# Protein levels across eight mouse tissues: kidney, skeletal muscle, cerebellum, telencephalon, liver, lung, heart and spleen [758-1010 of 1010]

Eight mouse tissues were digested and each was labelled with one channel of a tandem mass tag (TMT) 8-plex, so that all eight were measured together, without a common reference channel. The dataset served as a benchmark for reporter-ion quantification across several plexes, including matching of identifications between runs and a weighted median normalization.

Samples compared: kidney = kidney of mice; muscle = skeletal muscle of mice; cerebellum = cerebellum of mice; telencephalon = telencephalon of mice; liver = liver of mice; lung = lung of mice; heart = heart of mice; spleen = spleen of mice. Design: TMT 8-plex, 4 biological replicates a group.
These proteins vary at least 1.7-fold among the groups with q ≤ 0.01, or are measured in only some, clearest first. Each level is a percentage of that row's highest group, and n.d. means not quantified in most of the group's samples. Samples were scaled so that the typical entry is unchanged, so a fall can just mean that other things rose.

symbol	protein	kidney	muscle	cerebellum	telencephalon	liver	lung	heart	spleen
Ggt1	Glutathione hydrolase 1 proenzyme	100	59	29	33	34	31	37	53
Mavs	Mitochondrial antiviral-signaling protein	67	100	41	33	69	33	37	67
Mtpn	Myotrophin	45	57	87	100	51	40	48	99
Cadm2	Cell adhesion molecule 2	45	46	38	58	36	79	100	28
Eprs1	Bifunctional glutamate/proline--tRNA ligase	46	100	48	46	71	59	41	63
Pakap	PALM2-AKAP2 fusion protein	59	26	59	64	38	100	29	43
Immt	MICOS complex subunit Mic60	84	71	83	70	59	54	100	63
Wdr1	WD repeat-containing protein 1	42	53	56	56	43	45	45	100
Tppp	Tubulin polymerization-promoting protein	34	34	63	100	39	33	36	38
Camk2g	Calcium/calmodulin-dependent protein kinase type II subunit gamma	40	82	70	100	39	96	60	42
Acad10	Acyl-CoA dehydrogenase family member 10	100	48	57	44	46	34	68	59
Bin1	Myc box-dependent-interacting protein 1	31	39	73	100	29	34	27	55
Psmd13	26S proteasome non-ATPase regulatory subunit 13	58	77	75	76	50	45	43	100
Fus	RNA-binding protein FUS	53	59	98	63	41	42	46	100
Ctbp1	C-terminal-binding protein 1	54	53	47	49	100	100	79	38
H1-0	Histone H1.0	98	52	100	51	67	94	55	67
Gsn	Gelsolin	57	73	50	59	44	100	83	82
Clic4	Chloride intracellular channel protein 4	78	43	66	75	66	100	67	90
Acaa1a	3-ketoacyl-CoA thiolase A, peroxisomal	85	71	51	51	100	82	78	51
Crot	Peroxisomal carnitine O-octanoyltransferase	100	58	41	42	64	48	43	46
Npm1	Nucleophosmin	50	49	64	59	53	56	53	100
Hk1	Hexokinase-1	56	68	83	100	46	55	64	55
Ranbp1	Ran-specific GTPase-activating protein	60	42	100	71	63	64	77	77
Abhd14b	Putative protein-lysine deacylase ABHD14B	100	55	43	43	84	56	41	82
Gng3	Guanine nucleotide-binding protein G(I)/G(S)/G(O) subunit gamma-3	51	33	63	100	47	37	36	25
Gsta2	Glutathione S-transferase A2	100	42	37	38	54	55	50	29
Dnaja2	DnaJ homolog subfamily A member 2	25	17	28	25	22	23	100	29
Arpc2	Actin-related protein 2/3 complex subunit 2	56	38	77	74	74	82	49	100
Map4	Microtubule-associated protein 4	51	100	63	49	47	56	37	78
Ndufa9	NADH dehydrogenase [ubiquinone] 1 alpha subcomplex subunit 9, mitochondrial	67	61	53	56	64	57	100	49
Fkbp4	Peptidyl-prolyl cis-trans isomerase FKBP4	60	38	75	45	63	49	42	100
Abat	4-aminobutyrate aminotransferase, mitochondrial	69	66	100	86	87	72	54	44
Dpys	Dihydropyrimidinase	45	42	100	96	67	34	34	40
Ap2b1	AP-2 complex subunit beta	60	53	81	100	49	67	55	57
Pura	Transcriptional activator protein Pur-alpha	67	50	100	93	55	57	71	69
Tpd52l2	Tumor protein D54	50	65	49	50	100	96	83	61
Park7	Parkinson disease protein 7 homolog	73	100	57	59	66	57	53	65
Rps7	Small ribosomal subunit protein eS7	66	63	51	50	78	62	56	100
Arl3	ADP-ribosylation factor-like protein 3	75	44	100	65	53	60	79	70
Ank2	Ankyrin-2	51	100	75	82	42	48	53	53
Slc25a12	Electrogenic aspartate/glutamate antiporter SLC25A12, mitochondrial	57	89	77	85	59	71	100	53
Arpc3	Actin-related protein 2/3 complex subunit 3	45	50	49	61	52	65	53	100
Rps24	Small ribosomal subunit protein eS24	65	79	49	53	100	91	79	77
Hspe1	10 kDa heat shock protein, mitochondrial	86	78	63	63	100	54	92	52
Dpysl3	Dihydropyrimidinase-related protein 3	51	64	77	100	33	41	52	77
Rps23	Small ribosomal subunit protein uS12	70	100	57	50	93	55	56	81
Fabp5	Fatty acid-binding protein 5	60	49	87	95	100	81	59	98
Hspg2	Basement membrane-specific heparan sulfate proteoglycan core protein	83	67	70	47	47	100	83	74
Ehd1	EH domain-containing protein 1	48	69	69	76	41	100	89	61
Rpl30	Large ribosomal subunit protein eL30	59	60	53	50	100	70	66	90
Rpl35a	Large ribosomal subunit protein eL33	48	50	36	43	100	47	59	57
Rsu1	Ras suppressor protein 1	63	61	41	46	72	100	93	42
Fgb	Fibrinogen beta chain	61	59	40	45	70	100	87	57
Ndufv3	NADH dehydrogenase [ubiquinone] flavoprotein 3, mitochondrial	34	100	97	38	22	23	43	33
Slirp	SRA stem-loop-interacting RNA-binding protein, mitochondrial	100	41	61	51	54	86	69	56
Snx5	Sorting nexin-5	52	65	45	37	52	33	33	100
Sod1	Superoxide dismutase [Cu-Zn]	77	45	50	44	100	55	54	46
Khdrbs1/Khdrbs2	KH domain-containing, RNA-binding, signal transduction-associated protein 1	42	100	55	53	54	52	49	88
Acsf2	Medium-chain acyl-CoA ligase ACSF2, mitochondrial	50	62	49	50	100	60	59	55
Septin9	Septin-9	54	63	48	81	45	66	50	100
Pea15	Astrocytic phosphoprotein PEA-15	54	60	100	86	47	42	34	74
Idh3g	Isocitrate dehydrogenase [NAD] subunit gamma 1, mitochondrial	69	74	59	69	67	86	100	54
Rpl11	Large ribosomal subunit protein uL5	59	100	66	71	87	58	73	86
Canx	Calnexin	75	72	72	73	81	57	48	100
Itgb1	Integrin beta-1	63	80	53	49	43	100	61	89
Aadat	Kynurenine/alpha-aminoadipate aminotransferase, mitochondrial	100	54	52	52	95	82	71	48
Hnrnpab	Heterogeneous nuclear ribonucleoprotein A/B	56	42	51	46	59	70	48	100
H3-3a/H3-5	Histone H3.3	36	36	63	72	24	43	21	100
Slc25a13	Electrogenic aspartate/glutamate antiporter SLC25A13, mitochondrial	91	72	54	49	100	64	92	66
Srsf2	Serine/arginine-rich splicing factor 2	50	98	52	50	44	44	36	100
Rpl32	Large ribosomal subunit protein eL32	71	89	54	55	100	60	64	90
Npepps	Puromycin-sensitive aminopeptidase	49	100	55	76	50	84	87	48
Pdhx	Pyruvate dehydrogenase protein X component, mitochondrial	72	72	85	71	53	47	100	49
Rpl31	Large ribosomal subunit protein eL31	51	56	60	48	69	67	42	100
Serbp1	SERPINE1 mRNA-binding protein 1	54	63	49	45	51	51	41	100
Ddah1	N(G),N(G)-dimethylarginine dimethylaminohydrolase 1	86	52	97	100	76	68	65	53
Bcat2	Branched-chain-amino-acid aminotransferase, mitochondrial	97	66	56	61	53	94	100	78
Dync1h1	Cytoplasmic dynein 1 heavy chain 1	48	48	83	100	42	45	36	66
Rnh1	Ribonuclease inhibitor	57	73	45	52	78	100	76	57
Serpinb6	Serpin B6	51	90	55	52	58	85	66	100
Gpd2	Glycerol-3-phosphate dehydrogenase, mitochondrial	62	82	80	100	65	52	52	65
Epb41l1	Band 4.1-like protein 1	69	41	80	100	39	38	49	49
Ywhab	14-3-3 protein beta/alpha	60	51	68	100	60	67	45	60
Rps3	Small ribosomal subunit protein uS3	74	59	58	57	96	65	74	100
Cst3	Cystatin-C	53	40	40	100	50	52	36	70
Ndufs3	NADH dehydrogenase [ubiquinone] iron-sulfur protein 3, mitochondrial	62	87	46	46	65	65	100	39
Rpl6	Large ribosomal subunit protein eL6	63	66	56	64	100	71	63	88
Anp32a	Acidic leucine-rich nuclear phosphoprotein 32 family member A	57	51	69	55	66	76	50	100
Eci2/Eci3	Enoyl-CoA delta isomerase 2	100	60	55	55	71	52	85	44
Fga	Fibrinogen alpha chain	70	66	46	53	90	100	98	91
Pafah1b1	Platelet-activating factor acetylhydrolase IB subunit beta	74	56	83	100	55	56	83	50
Txn	Thioredoxin	96	49	62	60	100	82	58	75
Hsd17b4	Peroxisomal multifunctional enzyme type 2	77	58	52	51	100	72	61	50
Sh3bgrl	Adapter Sh3bgrl	44	56	46	59	33	100	66	51
Cyp4b1	Cytochrome P450 4B1	100	73	42	47	47	68	93	40
Pdcd6ip	Programmed cell death 6-interacting protein	85	48	69	71	94	77	64	100
Actn4	Alpha-actinin-4	81	90	52	69	72	100	74	97
Hnrnpf	Heterogeneous nuclear ribonucleoprotein F	44	45	39	33	42	53	39	100
Oat	Ornithine aminotransferase, mitochondrial	84	81	61	57	100	83	83	52
Cnn2	Calponin-2	55	46	47	56	59	100	58	86
Napg	Gamma-soluble NSF attachment protein	48	44	87	100	38	57	49	53
Pip4k2b	Phosphatidylinositol 5-phosphate 4-kinase type-2 beta	43	42	81	100	37	53	51	68
Ca1	Carbonic anhydrase 1	46	68	43	65	45	100	59	89
Samm50	Sorting and assembly machinery component 50 homolog	82	100	55	60	61	61	91	41
Bpgm	Bisphosphoglycerate mutase	51	46	67	56	48	86	52	100
Nap1l1	Nucleosome assembly protein 1-like 1	50	52	41	65	67	100	70	45
U2af2	Splicing factor U2AF 65 kDa subunit	77	53	56	59	49	65	48	100
Atp6v1b2	V-type proton ATPase subunit B, brain isoform	83	61	79	100	79	88	96	51
Glo1	Lactoylglutathione lyase	46	91	50	45	100	41	37	36
Kng1	Kininogen-1	71	92	48	47	66	100	81	72
Eef1b	Elongation factor 1-beta	53	47	37	50	68	85	100	43
Pygb	Glycogen phosphorylase, brain form	52	61	65	75	59	64	100	51
Adss1	Adenylosuccinate synthetase isozyme 1	39	100	33	42	34	56	62	33
St13	Hsc70-interacting protein	75	83	100	98	91	62	53	97
C1qbp	Complement component 1 Q subcomponent-binding protein, mitochondrial	56	100	70	52	67	95	71	66
Ndufb3	NADH dehydrogenase [ubiquinone] 1 beta subcomplex subunit 3	72	81	65	70	61	67	100	45
Ephx1	Epoxide hydrolase 1	48	99	56	49	95	100	49	98
Rps13	Small ribosomal subunit protein uS15	65	55	58	63	85	69	61	100
Rps2	Small ribosomal subunit protein uS5	73	65	61	57	98	70	57	100
Usp5	Ubiquitin carboxyl-terminal hydrolase 5	63	74	88	100	53	71	53	85
Rpl12	Large ribosomal subunit protein uL11	72	82	56	50	96	64	71	100
Coq9	Ubiquinone biosynthesis protein COQ9, mitochondrial	75	70	61	65	59	48	100	43
Elob	Elongin-B	62	56	70	100	71	73	63	49
Cox6a1	Cytochrome c oxidase subunit 6A1, mitochondrial	61	40	52	63	100	51	59	38
Ndufa10	NADH dehydrogenase [ubiquinone] 1 alpha subcomplex subunit 10, mitochondrial	81	63	84	70	57	55	100	49
Rps3a	Small ribosomal subunit protein eS1	68	57	48	51	100	70	64	83
Acss2	Acetyl-coenzyme A synthetase, cytoplasmic	100	75	39	38	88	39	35	47
Lypla1	Acyl-protein thioesterase 1	100	75	55	53	97	68	67	54
Timm9	Mitochondrial import inner membrane translocase subunit Tim9	100	62	78	91	95	55	71	76
Bpnt1	3'(2'),5'-bisphosphate nucleotidase 1	100	59	65	64	81	55	63	50
Cltb	Clathrin light chain B	54	71	100	100	51	48	49	48
Wars1	Tryptophan--tRNA ligase, cytoplasmic	60	100	61	58	49	57	48	78
Ndrg1	Protein NDRG1	93	78	40	36	100	49	62	50
Dpysl4	Dihydropyrimidinase-related protein 4	48	65	100	89	57	54	52	69
Ppif	Peptidyl-prolyl cis-trans isomerase F, mitochondrial	76	58	65	62	70	48	100	85
Fgg	Fibrinogen gamma chain	55	42	43	35	63	100	76	91
Acads	Short-chain specific acyl-CoA dehydrogenase, mitochondrial	87	67	38	52	100	48	89	49
Slc8a1	Sodium/calcium exchanger 1	38	100	59	77	25	51	36	51
Rpl23	Large ribosomal subunit protein uL14	59	51	51	62	100	75	66	75
Fmo1	Flavin-containing monooxygenase 1	84	36	39	31	68	100	35	52
Mtch1	Mitochondrial carrier homolog 1	93	40	89	100	53	59	58	48
Rpl18a	Large ribosomal subunit protein eL20	66	54	54	52	100	59	51	85
Ctsh	Pro-cathepsin H	100	64	51	57	96	97	75	88
Fahd2a	Oxaloacetate tautomerase Fahd2a, mitochondrial	73	85	83	100	63	47	91	65
Cyp2c29	Cytochrome P450 2C29	44	59	54	50	100	89	89	40
Atp6v1h	V-type proton ATPase subunit H	75	56	82	100	53	75	61	55
Rpl22	Large ribosomal subunit protein eL22	54	54	56	66	74	54	71	100
Rpl37	Large ribosomal subunit protein eL37	76	56	80	50	100	54	33	70
Arf3/Arf1/Arf2	ADP-ribosylation factor 3	58	81	90	100	53	51	60	81
Fis1	Mitochondrial fission 1 protein	52	55	80	55	48	42	40	100
Cdv3	Protein CDV3	46	55	86	100	89	64	50	98
Sfpq	Splicing factor, proline- and glutamine-rich	59	91	80	68	55	64	61	100
Rpl8	Large ribosomal subunit protein uL2	54	48	41	47	100	55	55	53
Blvrb	Flavin reductase (NADPH)	56	100	54	54	74	90	77	92
Psma1	Proteasome subunit alpha type-1	61	65	74	70	71	67	50	100
Gfap	Glial fibrillary acidic protein	86	37	100	84	79	87	51	67
Ndufc2	NADH dehydrogenase [ubiquinone] 1 subunit C2	68	53	58	73	62	92	100	64
Slc25a1	Tricarboxylate transport protein, mitochondrial	69	36	51	59	100	52	35	71
Psma7/Psma8	Proteasome subunit alpha type-7	64	45	51	55	71	67	53	100
Pcca	Propionyl-CoA carboxylase alpha chain, mitochondrial	100	74	51	60	85	83	92	55
Atp6v1g1	V-type proton ATPase subunit G 1	93	90	100	76	53	69	55	100
Uqcr10	Cytochrome b-c1 complex subunit 9	99	54	96	100	88	67	98	58
Mt3	Metallothionein-3	42	42	58	100	33	50	41	44
Por	NADPH--cytochrome P450 reductase	82	66	58	49	100	58	46	56
Rars2	Probable arginine--tRNA ligase, mitochondrial	100	46	61	56	55	52	83	79
Septin11	Septin-11	45	65	93	100	53	56	75	63
Hnrnph1	Heterogeneous nuclear ribonucleoprotein H	69	49	77	76	65	98	92	100
Iqgap1	Ras GTPase-activating-like protein IQGAP1	67	54	54	46	96	100	54	84
Ncdn	Neurochondrin	32	29	35	56	56	100	74	49
Mapre3	Microtubule-associated protein RP/EB family member 3	43	52	64	100	42	64	47	48
Lamc1	Laminin subunit gamma-1	88	83	42	41	55	100	90	51
Hp1bp3	Heterochromatin protein 1-binding protein 3	54	69	97	58	57	67	38	100
Sfxn1	Sideroflexin-1	100	56	63	58	67	54	48	67
Tpm4	Tropomyosin alpha-4 chain	56	86	45	58	58	100	99	93
Dmgdh	Dimethylglycine dehydrogenase, mitochondrial	58	59	44	59	80	81	100	41
Nme1	Nucleoside diphosphate kinase A	72	52	64	100	82	87	67	68
Aldh3a2	Aldehyde dehydrogenase family 3 member A2	84	44	49	46	86	91	59	100
Atp5f1e	ATP synthase F(1) complex subunit epsilon, mitochondrial	46	66	59	59	52	55	100	51
Hsdl2	Hydroxysteroid dehydrogenase-like protein 2	67	51	63	60	65	43	100	51
Gnai2	Guanine nucleotide-binding protein G(i) subunit alpha-2	49	64	91	98	51	74	55	100
Ndufa12	NADH dehydrogenase [ubiquinone] 1 alpha subcomplex subunit 12	80	45	51	57	52	47	100	41
Cbr1	Carbonyl reductase [NADPH] 1	71	55	59	100	94	75	73	57
Kars1	Lysine--tRNA ligase	36	100	41	46	32	36	31	54
Spr	Sepiapterin reductase	86	91	70	99	100	85	83	51
Rpl7a	Large ribosomal subunit protein eL8	56	93	57	50	85	64	68	100
Eif4g1	Eukaryotic translation initiation factor 4 gamma 1	62	87	91	100	84	65	48	79
Dbnl	Drebrin-like protein	58	59	59	63	52	69	61	100
Psmb4	Proteasome subunit beta type-4	46	57	100	71	52	52	43	79
Aifm1	Apoptosis-inducing factor 1, mitochondrial	93	51	53	50	83	63	100	52
Mapt	Microtubule-associated protein tau	68	57	100	96	45	74	60	63
Macf1	Microtubule-actin cross-linking factor 1, isoforms 1/2/3/4	54	76	85	87	40	82	55	100
Adrm1	Proteasomal ubiquitin receptor ADRM1	53	49	50	46	62	60	36	100
Hnrnpd	Heterogeneous nuclear ribonucleoprotein D0	46	36	66	66	46	39	39	100
Actn1	Alpha-actinin-1	68	53	55	79	89	89	94	100
Ddx1	ATP-dependent RNA helicase DDX1	42	100	46	44	46	58	53	59
Col4a2	Collagen alpha-2(IV) chain	58	61	50	59	47	100	65	66
Septin5	Septin-5	56	45	72	100	55	59	60	39
Impa1	Inositol monophosphatase 1	50	59	100	82	53	58	71	94
Myh10	Myosin-10	52	84	73	74	59	100	72	45
Clic1	Chloride intracellular channel protein 1	76	66	58	59	54	100	68	99
Rps16	Small ribosomal subunit protein uS9	73	66	65	86	100	84	54	90
Aars1	Alanine--tRNA ligase, cytoplasmic	54	52	63	64	53	41	100	50
Ddost	Dolichyl-diphosphooligosaccharide--protein glycosyltransferase 48 kDa subunit	54	65	52	54	100	66	46	75
Rpsa	Small ribosomal subunit protein uS2	56	100	51	50	61	52	46	100
Septin4	Septin-4	54	48	100	57	64	71	88	55
Gng12	Guanine nucleotide-binding protein G(I)/G(S)/G(O) subunit gamma-12	84	100	95	65	53	49	33	64
Rac1	Ras-related C3 botulinum toxin substrate 1	68	72	80	100	57	95	85	82
Apoo	MICOS complex subunit Mic26	66	73	79	94	55	60	100	77
Rpn1	Dolichyl-diphosphooligosaccharide--protein glycosyltransferase subunit 1	70	65	48	49	100	55	54	58
Rps26	Small ribosomal subunit protein eS26	67	58	54	68	100	60	51	73
Myh11	Myosin-11	64	64	55	63	68	88	91	100
Slc25a22	Mitochondrial glutamate carrier 1	79	61	81	100	79	63	51	49
Gstm2/Gstm7	Glutathione S-transferase Mu 2	69	65	58	55	100	79	48	77
Ptgr3	Prostaglandin reductase-3	63	50	100	96	45	65	65	62
Snap91	Clathrin coat assembly protein AP180	60	53	100	90	60	44	50	54
Dnm1l	Dynamin-1-like protein	65	100	56	66	50	73	66	64
Ces2c	Acylcarnitine hydrolase	88	66	83	81	100	87	61	57
Capzb	F-actin-capping protein subunit beta	67	81	61	69	50	60	70	100
Rps12	Small ribosomal subunit protein eS12	83	67	52	56	100	67	52	90
Rpl9	Large ribosomal subunit protein uL6	71	48	97	75	94	63	45	100
Sv2a	Synaptic vesicle glycoprotein 2A	49	55	100	94	46	53	66	54
Lta4h	Leukotriene A-4 hydrolase	57	89	74	62	86	67	60	100
Rps9	Small ribosomal subunit protein uS4	60	74	62	51	87	56	52	100
Syncrip	Heterogeneous nuclear ribonucleoprotein Q	53	50	60	66	58	100	64	83
Ilk	Scaffold protein ILK	80	58	52	49	68	100	67	67
Pitpna	Phosphatidylinositol transfer protein alpha isoform	54	97	100	90	60	71	48	92
Rpl18	Large ribosomal subunit protein eL18	87	100	67	82	100	67	53	90
Timm13	Mitochondrial import inner membrane translocase subunit Tim13	94	90	61	69	100	85	97	55
As3mt	Arsenite methyltransferase	87	78	67	56	100	100	94	92
Fkbp2	Peptidyl-prolyl cis-trans isomerase FKBP2	72	49	90	96	100	96	70	78
Opa1	Dynamin-like GTPase OPA1, mitochondrial	91	100	82	84	56	56	78	80
Cyp2f2	Cytochrome P450 2F2	53	90	81	62	100	81	79	69
Cct2	T-complex protein 1 subunit beta	68	65	56	70	75	91	100	65
Rpl27	Large ribosomal subunit protein eL27	63	70	56	100	89	51	53	67
Rps14	Small ribosomal subunit protein uS11	65	69	75	49	68	62	58	100
Acss1	Acetyl-coenzyme A synthetase 2-like, mitochondrial	100	46	71	59	50	75	61	85
Paics	Bifunctional phosphoribosylaminoimidazole carboxylase/phosphoribosylaminoimidazole succinocarboxamide synthetase	65	46	71	100	67	47	51	63
Hagh	Hydroxyacylglutathione hydrolase, mitochondrial	80	53	61	66	63	100	75	77
Ube2l3	Ubiquitin-conjugating enzyme E2 L3	66	92	93	79	100	56	77	85
Trap1	Heat shock protein 75 kDa, mitochondrial	87	61	55	67	100	87	95	61
Adsl	Adenylosuccinate lyase	80	100	72	54	61	55	52	88
Prodh	Proline dehydrogenase 1, mitochondrial	83	100	65	71	79	78	95	46
Cstb	Cystatin-B	73	54	54	49	63	100	60	62
Pabpc1	Polyadenylate-binding protein 1	70	52	57	66	100	80	59	83
Arpc5	Actin-related protein 2/3 complex subunit 5	81	66	57	55	84	99	100	92
Lrpprc	Leucine-rich PPR motif-containing protein, mitochondrial	75	72	59	76	78	56	94	100
Ethe1	Persulfide dioxygenase ETHE1, mitochondrial	90	100	63	69	88	54	57	52
Mccc2	Methylcrotonoyl-CoA carboxylase beta chain, mitochondrial	77	85	54	76	93	100	77	56
Rps10	Small ribosomal subunit protein eS10	79	58	66	68	100	60	53	81
Purb	Transcriptional regulator protein Pur-beta	69	100	91	89	55	69	57	91
Ptges3	Prostaglandin E synthase 3	59	92	76	61	55	67	57	100
Necap1	Adaptin ear-binding coat-associated protein 1	56	100	65	82	61	81	77	68
Psma6	Proteasome subunit alpha type-6	89	72	73	81	97	76	56	100